## Proteome of whole adult Caenorhabditis elegans at days 2, 6 and 12 after control, tif-1A or ncl-1 RNAi [1-251 of 2015]

Adult C. elegans were fed E. coli HT115 expressing double-stranded RNA against tif-1A (C36E8.1) or ncl-1, or an empty-vector control. Whole animals were collected at adult days 2, 6 and 12. TIF-1A is a transcription initiation factor for RNA polymerase I, so knocking it down lowers pre-rRNA synthesis and extends lifespan. NCL-1 represses rRNA synthesis, and depleting it raises ribosome biogenesis and shortens lifespan.

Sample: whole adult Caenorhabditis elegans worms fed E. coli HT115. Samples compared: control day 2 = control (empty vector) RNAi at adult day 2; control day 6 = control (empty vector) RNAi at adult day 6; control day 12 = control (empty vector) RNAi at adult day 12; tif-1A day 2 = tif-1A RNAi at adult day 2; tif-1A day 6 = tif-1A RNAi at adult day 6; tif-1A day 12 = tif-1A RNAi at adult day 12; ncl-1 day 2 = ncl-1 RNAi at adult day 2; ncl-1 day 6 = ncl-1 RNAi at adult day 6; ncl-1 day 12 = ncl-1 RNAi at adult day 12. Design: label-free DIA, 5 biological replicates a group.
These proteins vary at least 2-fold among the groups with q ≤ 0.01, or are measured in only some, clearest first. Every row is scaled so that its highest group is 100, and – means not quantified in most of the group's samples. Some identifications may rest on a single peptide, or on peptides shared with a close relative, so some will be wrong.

Gene	Description	control day 2	control day 6	control day 12	tif-1A day 2	tif-1A day 6	tif-1A day 12	ncl-1 day 2	ncl-1 day 6	ncl-1 day 12
gst-24	Glutathione S-Transferase	2	2	3	20	100	67	1	3	5
CELE_E04F6.8	Cuticle protein	6	21	75	8	31	100	4	17	55
CELE_Y62H9A.6	Uterine Lumin Expressed/locailized	4	28	85	6	19	79	4	26	100
perm-4	PERMeable eggshell	7	30	76	5	17	67	10	34	100
CELE_F13G11.3	Uterine Lumin Expressed/locailized	4	18	100	7	17	99	4	13	60
CELE_Y57G11B.5	DUF19 domain-containing protein	4	14	52	8	24	100	3	10	43
ttr-51	TransThyretin-Related family domain	5	23	97	6	17	100	8	21	98
CELE_T05E12.3	BTB domain-containing protein	4	15	77	4	13	100	5	14	46
ttr-45	TransThyretin-Related family domain	6	21	88	6	14	68	7	20	100
CELE_ZK1055.6	Protein F37C4.5	11	26	16	36	100	64	5	17	16
C42D4.1	SXP/RAL-2 family protein Ani s 5-like cation-binding domain-containing protein	5	28	100	4	11	66	13	26	78
fat-2	Delta(12) fatty acid desaturase fat-2	100	64	8	40	40	4	55	63	3
CELE_ZK813.3	FIP (Fungus-Induced Protein) Related	5	31	80	7	21	83	5	28	100
png-1	Peptide-N(4)-(N-acetyl-beta-glucosaminyl)asparagine amidase	4	79	100	4	4	87	4	80	77
Y45F10C.2/C08F11.12	UPF0375 protein Y45F10C.2	8	16	100	5	19	61	9	12	48
CELE_D2030.3	Fanconi anemia group I protein	57	32	24	41	24	10	100	72	72
sams-1	Probable S-adenosylmethionine synthase 1	100	61	16	94	82	32	45	35	8
CELE_Y62H9A.5	Conserved secreted protein	3	31	95	15	32	61	7	31	100
irg-7	Protein irg-7	12	62	100	5	9	16	11	51	78
vit-6	Vitellogenin-6	8	42	100	7	10	40	10	32	82
CELE_E04F6.9	Periplasmic protein	11	35	92	13	40	100	10	30	92
CELE_F48E3.4	Peptidase S1 domain-containing protein	13	56	100	12	33	66	10	41	90
skpo-1	Peroxidase skpo-1	12	30	82	10	22	100	13	33	96
CELE_ZC373.2	Secreted protein	7	34	92	11	29	100	12	28	93
cht-3	Chitinase-like protein C25A8.4	10	41	100	9	22	75	7	37	92
CELE_D1054.11	Uterine Lumin Expressed/locailized	9	32	68	11	27	84	8	33	100
CELE_F19C7.5	Uncharacterized protein	7	40	100	8	11	46	10	32	83
C39D10.7	Chitin-binding type-2 domain-containing protein	11	40	82	8	21	87	13	41	100
CELE_ZK813.1	FIP (Fungus-Induced Protein) Related	7	30	50	6	11	32	5	33	100
CELE_W09C5.1	Ribosome biogenesis protein NSA2 homolog	76	40	32	37	20	8	100	84	81
puf-12	Pumilio domain-containing protein 12	75	37	27	48	24	11	100	69	65
CELE_ZK105.1	T20D4.11-like domain-containing protein	10	19	36	10	28	100	5	12	45
CELE_W05H9.1	Lysosome-Related Organelle protein	6	23	100	5	20	98	9	19	75
CELE_K04C2.2	DNA polymerase V	67	35	26	46	28	12	100	64	67
ech-7	Enoyl-CoA Hydratase	43	45	13	60	100	31	30	34	6
nol-6	NucleOLar protein	50	37	54	38	20	7	100	94	85
CELE_Y62H9A.3	Candidate secreted effector protein	8	28	59	11	21	69	10	33	100
lys-4	LYSozyme	100	82	9	8	4	6	54	64	4
CELE_K10C3.4	Transmembrane protein 98	5	12	83	12	34	70	42	24	100
ule-4	UPF0375 protein ule-4	7	22	100	13	24	76	7	18	50
CELE_F42C5.9	PH domain-containing protein	10	43	100	9	14	44	13	35	86
C24H12.4	RNA helicase	75	43	32	57	34	14	100	73	69
lips-11	LIPaSe related	–	12	5	1	31	100	–	4	16
CELE_F55F10.1	Midasin	9	53	100	7	16	44	15	48	74
let-716	rRNA biogenesis protein RRP5	67	41	27	45	31	14	100	82	73
C46C2.5	DUF19 domain-containing protein	10	26	100	11	24	93	10	20	58
tag-184	UTP small subunit (SSU) processome component homolog	49	29	21	31	24	15	100	84	82
vit-3	Vitellogenin-3	18	84	100	5	10	9	14	59	99
rrp-1	Ribosomal RNA processing protein 1 homolog	62	29	20	40	22	11	100	66	55
CELE_M01G12.9	Decapping nuclease	11	12	15	68	97	100	9	10	13
emg-1	Ribosomal RNA small subunit methyltransferase nep-1	46	27	19	39	37	13	100	75	64
ipla-5	Intracelllar PhosphoLipase A family	9	60	100	4	6	15	8	45	80
CELE_ZK1055.7	Protein F37C4.5	21	35	18	51	100	50	10	21	16
ZK512.2	Probable ATP-dependent RNA helicase DDX55 homolog	57	32	25	46	36	15	100	71	79
vit-2	Vitellogenin-2	14	65	100	10	17	44	17	52	87
CELE_F11A10.7	RRM domain-containing protein	70	35	27	53	36	15	100	61	54
pho-14	Intestinal acid PHOsphatase	12	20	39	13	25	100	12	18	49
numr-2	NUclear localized Metal Responsive	6	3	10	4	69	100	1	2	12
pud-3	5C820	92	100	16	10	11	4	73	99	12
vit-5	Vitellogenin-5	14	68	100	6	13	31	13	54	91
asp-4	Aspartic protease 4	15	53	100	12	24	40	16	42	84
vit-4	Vitellogenin-4	16	68	100	6	12	22	13	48	87
CELE_F30A10.14	Saposin B-type domain-containing protein	7	26	78	15	21	100	7	18	52
C08E8.4	NADAR domain-containing protein	17	96	83	28	83	100	9	31	64
sas-7	Spindle assembly abnormal protein 7	7	52	100	4	9	12	8	44	91
F08B12.4	Uncharacterized protein F08B12.4	12	28	61	16	30	100	19	30	69
fat-4	Delta(5) fatty acid desaturase fat-4	100	36	4	67	44	8	45	30	<1
lys-7	Lysozyme-like protein 7	20	59	100	6	32	87	15	29	78
CELE_ZC449.8	Uncharacterized protein	100	46	12	71	58	12	54	40	10
asp-13	ASpartyl Protease	53	100	7	35	51	16	26	72	5
CELE_ZK970.7	SXP/RAL-2 family protein Ani s 5-like cation-binding domain-containing protein	4	23	77	5	34	66	5	25	100
CELE_T04A8.6	RRM domain-containing protein	42	31	26	34	27	19	79	84	100
ngp-1	Nuclear/nucleolar GTP-binding Protein family	72	41	26	56	42	18	100	76	61
col-93	COLlagen	91	13	–	100	4	1	39	29	4
E02H1.1	Probable dimethyladenosine transferase	82	40	23	60	32	8	100	60	45
CELE_F35B12.9	Uncharacterized protein	5	39	100	6	11	25	7	35	82
ampd-1	Adenosine MonoPhosphate Deaminase homolog	40	34	22	69	100	38	26	26	19
CELE_F28H7.3	Fungal lipase-type domain-containing protein	100	32	3	31	19	3	36	35	4
B0511.6	ATP-dependent RNA helicase	63	46	28	47	35	17	100	79	74
T20B12.3	Uncharacterized protein T20B12.3	57	41	33	44	34	17	100	90	91
CELE_F38A5.22	TransThyretin-Related family domain	6	36	79	10	33	100	15	42	79
baf-1	Barrier-to-autointegration factor 1	15	17	33	52	100	94	17	17	37
B0507.10	Protein containing ALS2cr12 (ALS2CR12) signature	13	22	42	13	16	62	10	24	100
CELE_M01H9.3	Expressed conserved protein	12	41	64	19	25	63	35	56	100
asp-2	ASpartyl Protease	100	91	8	65	69	20	46	71	8
CELE_F59B1.2	Secreted protein	28	51	100	19	40	81	27	45	58
CELE_F15E6.3	RNA binding protein	10	91	100	6	29	51	17	42	62
clec-190	C-type LECtin	5	13	45	6	37	100	6	11	38
pgp-1	Multidrug resistance protein pgp-1	18	23	29	82	100	78	12	21	26
ttr-2	Transthyretin-like protein 2	14	31	95	16	29	94	15	33	100
clec-266	C-type LECtin	–	3	92	4	9	42	20	8	100
nlp-31/nlp-30/nlp-29/…	Neuropeptide-like protein 31	7	27	81	6	18	35	19	31	100
hil-3	Histone H1.3	7	7	100	10	15	40	38	14	71
R102.4	Uncharacterized protein R102.4	100	81	15	58	60	23	53	51	5
thn-2	THaumatiN family	20	94	100	6	30	19	23	60	61
nas-11	Zinc metalloproteinase nas-11	14	44	64	10	34	58	14	45	100
CELE_T28D6.7	START domain-containing protein 10	66	43	16	100	62	27	47	39	19
CELE_T20D4.11	T20D4.11-like domain-containing protein	6	9	50	13	22	100	7	21	72
hsp-43	Heat Shock Protein	15	33	60	26	67	100	19	36	61
ttr-46	Transthyretin-like protein 46	26	55	100	18	37	97	24	41	61
fard-1	Fatty Acyl-CoA ReDuctase	67	48	19	69	100	41	37	44	14
CELE_H06I04.3	Putative rRNA methyltransferase	77	47	32	59	39	18	100	85	89
CELE_Y45F10D.7	WD_REPEATS_REGION domain-containing protein	45	30	24	43	34	25	100	85	74
asp-1	Aspartic protease 1	100	75	9	72	74	31	51	61	8
CELE_Y106G6D.8	Activin_recp domain-containing protein	12	36	100	23	28	95	17	35	89
CELE_Y53C12B.1	U3 small nucleolar RNA-associated protein 13 C-terminal domain-containing protein	52	29	19	48	40	28	100	74	62
tor-2	TORsin related	20	70	100	7	13	29	17	47	88
rbm-28	RNA Binding Motif protein homolog	60	28	25	36	18	13	100	68	61
dpf-2	Dipeptidyl peptidase family member 2	23	32	43	38	66	100	16	21	25
CELE_ZK822.2	SXP/RAL-2 family protein Ani s 5-like cation-binding domain-containing protein	16	30	78	16	29	83	19	33	100
bcat-1	Branched-chain-amino-acid aminotransferase, cytosolic	98	41	26	100	56	22	51	31	16
CELE_F55F8.2	ATP-dependent RNA helicase	53	33	22	45	28	10	100	63	61
spds-1	SPermiDine Synthase	100	69	25	89	83	25	90	70	20
CELE_D1054.10	DUF1525 domain-containing protein	10	35	64	17	31	95	17	44	100
srp-1	Serine or cysteine protease inhibitor	30	60	95	41	74	100	20	33	66
hprt-1	Hypoxanthine PhosphoRibosylTransferase homolog	77	74	31	79	100	44	54	53	21
Y37D8A.2	Putative phospholipase B-like 1	18	39	71	27	46	100	16	26	46
CELE_ZC416.6	Peptidase M1 leukotriene A4 hydrolase/aminopeptidase C-terminal domain-containing protein	100	47	23	82	80	31	50	33	15
hex-1	Beta-hexosaminidase A	15	33	100	15	30	88	17	34	100
ppat-1	Amidophosphoribosyltransferase	56	63	21	57	100	28	38	43	10
cpi-1	Cystatin cpi-1	12	34	100	8	19	56	10	32	78
msp-10/msp-19/msp-32/…	Major sperm protein 10/36/56/76	57	4	5	100	15	12	88	4	7
clec-146	C-type LECtin	11	27	85	9	39	92	11	23	100
CELE_Y37H2A.14	Transmembrane protein	31	100	27	13	50	55	7	30	22
CELE_T06E4.8	Intrinsically Disordered Protein, class C	23	74	100	10	18	26	19	64	88
CELE_F49D11.10	WD_REPEATS_REGION domain-containing protein	49	28	23	43	37	24	100	74	63
elo-5	Long chain fatty acid elongase 5	100	68	22	48	40	20	66	63	19
swt-3	Sugar transporter SWEET	9	47	100	4	10	22	8	38	76
byn-1	Uncharacterized protein byn-1	71	38	27	62	50	22	100	76	60
pmt-1	Phosphoethanolamine N-methyltransferase 1	100	42	12	57	32	11	39	43	12
CELE_Y51F10.7	MD-2-related lipid-recognition domain-containing protein	95	100	20	43	53	21	67	91	13
vit-1	Vitellogenin-1	17	46	100	8	12	38	18	50	82
alh-13	Probable delta-1-pyrroline-5-carboxylate synthase	100	91	35	83	64	21	94	93	28
CELE_K03D3.2	TransThyretin-Related family domain	3	26	57	5	46	100	16	7	43
rpl-18	Large ribosomal subunit protein eL18	100	71	41	65	36	18	86	77	52
ugt-62	UDP-glucuronosyltransferase	51	100	45	13	34	33	28	44	19
CELE_F58B4.5	CHK kinase-like domain-containing protein	63	100	37	35	94	71	48	53	14
ttr-15	Transthyretin-like protein 15	22	39	59	33	68	100	21	33	48
CELE_F38B6.4	Trifunctional purine biosynthetic protein adenosine-3	89	71	19	85	100	25	54	52	13
F55F8.3	Periodic tryptophan protein 2 homolog	47	30	24	39	34	27	100	79	72
CELE_W03F9.10	PSP proline-rich domain-containing protein	11	50	100	9	12	26	15	34	65
CELE_T09B4.5	Uncharacterized protein	9	5	90	13	21	38	61	11	100
CELE_T12D8.5	Secreted protein	13	44	100	6	19	82	26	37	47
CELE_T06E6.1	WD repeat-containing protein 74	56	30	22	54	50	39	100	84	82
CELE_T28H10.3	legumain	16	56	100	11	24	84	14	46	70
CELE_F10E7.5	Ribosome assembly factor mrt4	68	34	23	50	29	13	100	68	60
pcp-5	Prolyl carboxy peptidase like protein 5	20	37	70	27	45	100	22	35	76
rpoa-2	DNA-directed RNA polymerase I subunit RPA2 homolog	47	25	17	42	40	34	100	75	83
far-3	Fatty Acid/Retinol binding protein	5	59	96	9	30	54	8	43	100
rpac-19	Probable DNA-directed RNA polymerases I and III subunit RPAC2	47	32	25	56	50	37	100	80	74
lbp-1	Fatty acid-binding protein homolog 1	23	37	72	31	55	100	21	25	50
gst-27	Glutathione S-Transferase	100	92	29	80	91	36	62	71	20
C53B7.2	TIL domain-containing protein	12	33	80	17	30	74	10	30	100
CELE_T24E12.5	Regulator of Cold-induced Diapause	13	54	86	63	78	100	14	40	79
mtm-5	Myotubularin-related protein 5	100	94	46	31	29	16	70	65	24
scl-2	SCP-Like extracellular protein	18	48	77	6	17	100	57	59	61
dct-16	DAF-16/FOXO Controlled, germline Tumor affecting	100	81	39	32	33	16	71	69	23
C44B7.5	Uncharacterized protein C44B7.5	20	45	90	20	31	100	20	44	97
CELE_T10B5.3	Small-subunit processome Utp12 domain-containing protein	54	34	26	48	41	28	100	76	69
rps-0	Small ribosomal subunit protein uS2	100	72	51	57	36	26	96	78	55
rps-20	Ribosomal Protein, Small subunit	100	81	58	49	35	23	89	87	65
ZC434.4	Ribosomal RNA-processing protein 7 homolog	65	50	35	57	35	11	100	91	78
rpl-13	Large ribosomal subunit protein eL13	100	69	49	60	38	25	90	80	55
nsun-1	26S rRNA (cytosine-C(5))-methyltransferase nsun-1	56	31	24	56	50	36	100	75	75
cth-2	Putative cystathionine gamma-lyase 2	82	88	17	57	100	34	42	54	12
CELE_F13H8.2	Small-subunit processome Utp12 domain-containing protein	53	35	25	51	47	31	100	90	86
lpd-7	Pescadillo homolog	75	41	32	49	39	23	100	75	85
CELE_F55B11.2	DUF19 domain-containing protein	10	23	64	19	19	71	16	36	100
atic-1	5-Aminoimidazole-4-carboxamide ribonucleotide formylTransferase/IMP Cyclohydrolase homolog	62	66	20	75	100	35	41	43	14
rps-9	Small ribosomal subunit protein uS4	100	75	51	58	36	26	84	75	54
K12H4.3	Ribosome biogenesis protein BRX1 homolog	54	30	28	53	39	24	100	75	90
CELE_Y62H9A.4	DUF4362 domain-containing protein	15	31	54	13	25	86	13	33	100
pmt-2	Phosphoethanolamine N-methyltransferase 2	100	86	29	81	82	36	51	63	18
lbp-2	Fatty acid-binding protein homolog 2	22	37	77	30	57	100	19	26	45
dct-18	DAF-16/FOXO Controlled, germline Tumor affecting	83	64	21	51	49	29	88	100	15
tep-1	TEP (ThiolEster containing Protein)	17	32	67	20	48	100	21	34	78
F23B12.7	Uncharacterized protein F23B12.7	52	28	18	52	49	40	100	89	93
C23H5.8	Reelin domain-containing protein	67	100	14	21	34	7	10	24	–
clu-1	Clustered mitochondria protein homolog	94	71	42	70	37	25	100	94	56
ccg-1	Conserved Cysteine/Glycine domain protein	18	27	67	14	26	72	23	39	100
sptl-3	Serine palmitoyltransferase 3	100	79	25	73	70	19	57	63	25
ssp-37	Sperm Specific family, class P	13	39	100	17	29	79	15	26	68
cyp-33c8	CYtochrome P450 family	13	55	68	25	53	100	13	23	39
rpl-9	Large ribosomal subunit protein uL6	100	68	49	62	38	26	93	78	54
CELE_F35E12.6	CUB-like domain-containing protein	27	81	98	26	53	85	16	69	100
far-6	Fatty Acid/Retinol binding protein	23	40	78	29	53	100	25	44	80
C18D11.3	Fcf2 domain-containing protein	70	52	34	43	20	17	100	93	99
cav-1	Caveolin-1	10	8	95	17	25	53	71	20	100
rrsr-1	Ribosome biogenesis regulatory protein homolog	74	40	29	51	33	17	100	69	69
C39B5.5	Cystatin	72	25	–	100	27	18	74	20	13
mac-1	Protein mac-1	53	38	38	43	34	24	91	80	100
gst-26	Glutathione S-Transferase	96	91	36	86	100	39	58	71	23
nol-9	Polynucleotide 5'-hydroxyl-kinase nol-9	34	25	28	43	40	33	81	73	100
irg-1	Protein irg-1	27	30	22	92	100	62	19	16	–
daf-36	Cholesterol 7-desaturase	100	81	26	45	69	37	63	60	13
CELE_ZK795.1	Kinase	29	53	74	35	62	100	29	45	73
CELE_F53H4.2	DUF19 domain-containing protein	20	38	77	24	37	97	19	38	100
adh-1	Alcohol dehydrogenase 1	11	8	51	96	44	100	52	26	33
ddo-3	D-aspartate oxidase 3	19	15	34	24	35	100	19	20	30
rps-8	Small ribosomal subunit protein eS8	100	75	57	66	42	29	95	81	59
eppl-1	Ethanolamine-phosphate phospho-lyase homolog 1	100	73	22	73	49	20	91	54	19
C17H12.11	UPF0506 domain-containing protein	–	22	50	13	32	100	–	24	58
ctsa-1.2	Serine carboxypeptidase ctsa-1.2	92	100	12	66	81	22	34	71	11
tag-196	Cathepsin F	22	38	81	35	51	89	29	44	100
CELE_K07C11.3	NTR domain-containing protein	20	40	59	21	60	100	18	33	50
ctl-3	Catalase	24	69	97	10	14	53	13	43	100
C41G11.1	Calcineurin-like phosphoesterase domain-containing protein	10	13	50	15	18	100	12	16	41
rpl-19	Large ribosomal subunit protein eL19	100	78	55	67	42	28	94	85	61
CELE_T22B7.7	HotDog ACOT-type domain-containing protein	16	77	100	12	44	50	13	80	59
CELE_F53F4.11	Ribosomal L1 domain-containing protein	85	33	21	40	19	7	100	74	62
CELE_T19B10.2	DUF19 domain-containing protein	21	38	58	18	23	35	28	50	100
rpl-8	Large ribosomal subunit protein uL2	100	74	53	62	40	27	92	83	60
tyr-4	TYRosinase	24	52	60	12	40	46	28	50	100
pro-2	Nucleolar complex protein 2 homolog	50	31	28	49	45	39	100	86	98
CELE_H06H21.8	CHK kinase-like domain-containing protein	79	87	22	57	52	16	68	100	22
cth-1	CystaTHionine gamma lyase	61	100	26	49	89	30	42	73	18
puf-3	PUF (Pumilio/FBF) domain-containing	95	100	35	78	39	16	56	88	24
rps-16	Small ribosomal subunit protein uS9	100	68	51	59	37	27	86	75	57
C17G1.2	Uncharacterized protein	28	48	78	22	39	100	30	60	91
nlp-40	Neuropeptide-like peptides nlp-40	33	50	100	40	61	84	25	42	83
fat-1	Omega-3 fatty acid desaturase fat-1	100	42	13	48	29	19	67	45	17
CELE_Y57A10A.26	GST N-terminal domain-containing protein	25	42	95	37	52	100	34	38	80
rps-21	Small ribosomal subunit protein eS21	100	72	53	64	42	28	88	81	52
ZK795.3	Brix domain-containing protein ZK795.3	72	42	18	63	49	32	100	78	67
CELE_Y66D12A.9	Proteasome activator complex subunit 3	57	29	28	99	100	78	85	53	67
F10D7.3	Uncharacterized monothiol glutaredoxin F10D7.3	8	–	46	13	10	100	25	8	69
T19C3.5	Uncharacterized protein T19C3.5	23	50	100	22	36	95	28	49	89
rps-24	Ribosomal Protein, Small subunit	100	77	54	75	45	29	91	84	54
ttr-5	Transthyretin-like protein 5	19	24	62	24	41	100	23	25	56
cht-1	Probable endochitinase	9	55	95	7	20	52	29	36	100
CELE_F32B5.6	BTB domain-containing protein	10	50	100	10	10	47	13	36	73
CELE_K05C4.5	WD_REPEATS_REGION domain-containing protein	55	33	29	51	47	31	100	84	72
CELE_F13H8.11	Lipase_GDSL domain-containing protein	20	50	100	19	31	71	19	36	71
pud-2.1	Protein Up-regulated in Daf-2(Gf)	89	100	26	15	23	17	89	91	15
CELE_H01G02.1	Apple domain-containing protein	8	13	99	9	15	82	10	19	100
rpoa-1	DNA-directed RNA polymerase subunit	58	32	27	60	61	48	100	79	88
gst-10	Glutathione S-transferase P 10	100	97	32	50	63	26	60	65	20
clec-65	C-type LECtin	100	82	24	79	81	56	48	58	14
lbp-7	Fatty acid-binding protein homolog 7	100	84	39	71	81	37	74	59	22
aman-1	Alpha-mannosidase	21	45	100	22	42	88	27	37	64
rpl-12	Large ribosomal subunit protein uL11	100	75	51	69	44	28	88	77	53
tbb-6	TuBulin, Beta	20	46	34	23	100	51	13	23	33
C09D4.1	Uncharacterized MFS-type transporter C09D4.1	14	41	100	14	17	46	16	32	81
cpr-1	Gut-specific cysteine proteinase	40	100	83	5	28	68	46	70	53
oma-1	CCCH-type zinc finger protein oma-1	68	100	63	62	39	21	42	88	39
rpac-40	RNA Polymerase I/III (A/C) shared subunit	55	31	24	61	54	40	100	86	80
nex-3	Annexin	19	42	94	21	46	100	22	48	93
dsc-4	Microsomal triglyceride transfer protein homolog	93	100	36	61	79	43	68	85	27
CELE_T02H6.1	WD_REPEATS_REGION domain-containing protein	66	37	28	56	46	30	100	77	82
vgln-1	ViGiLN homolog	100	71	33	55	45	32	72	65	28
rpl-22	Large ribosomal subunit protein eL22	100	80	55	67	44	28	92	83	59

Many secreted proteins rise steadily from day 2 to day 12 under all three treatments, among them uterine-lumen proteins, cuticle proteins and transthyretin-related proteins; vitellogenin-6 also rises, but less in tif-1A knockdown worms at day 12. The ribosome biogenesis factor NSA2 homolog and puf-12 peak in ncl-1 knockdown worms at day 2 and are lowest in tif-1A knockdown worms at day 12, which fits opposite effects on rRNA synthesis. Whole young adults carry germline and embryos, so part of the change with age reflects the decline of reproduction, such as the fall of the desaturase FAT-2.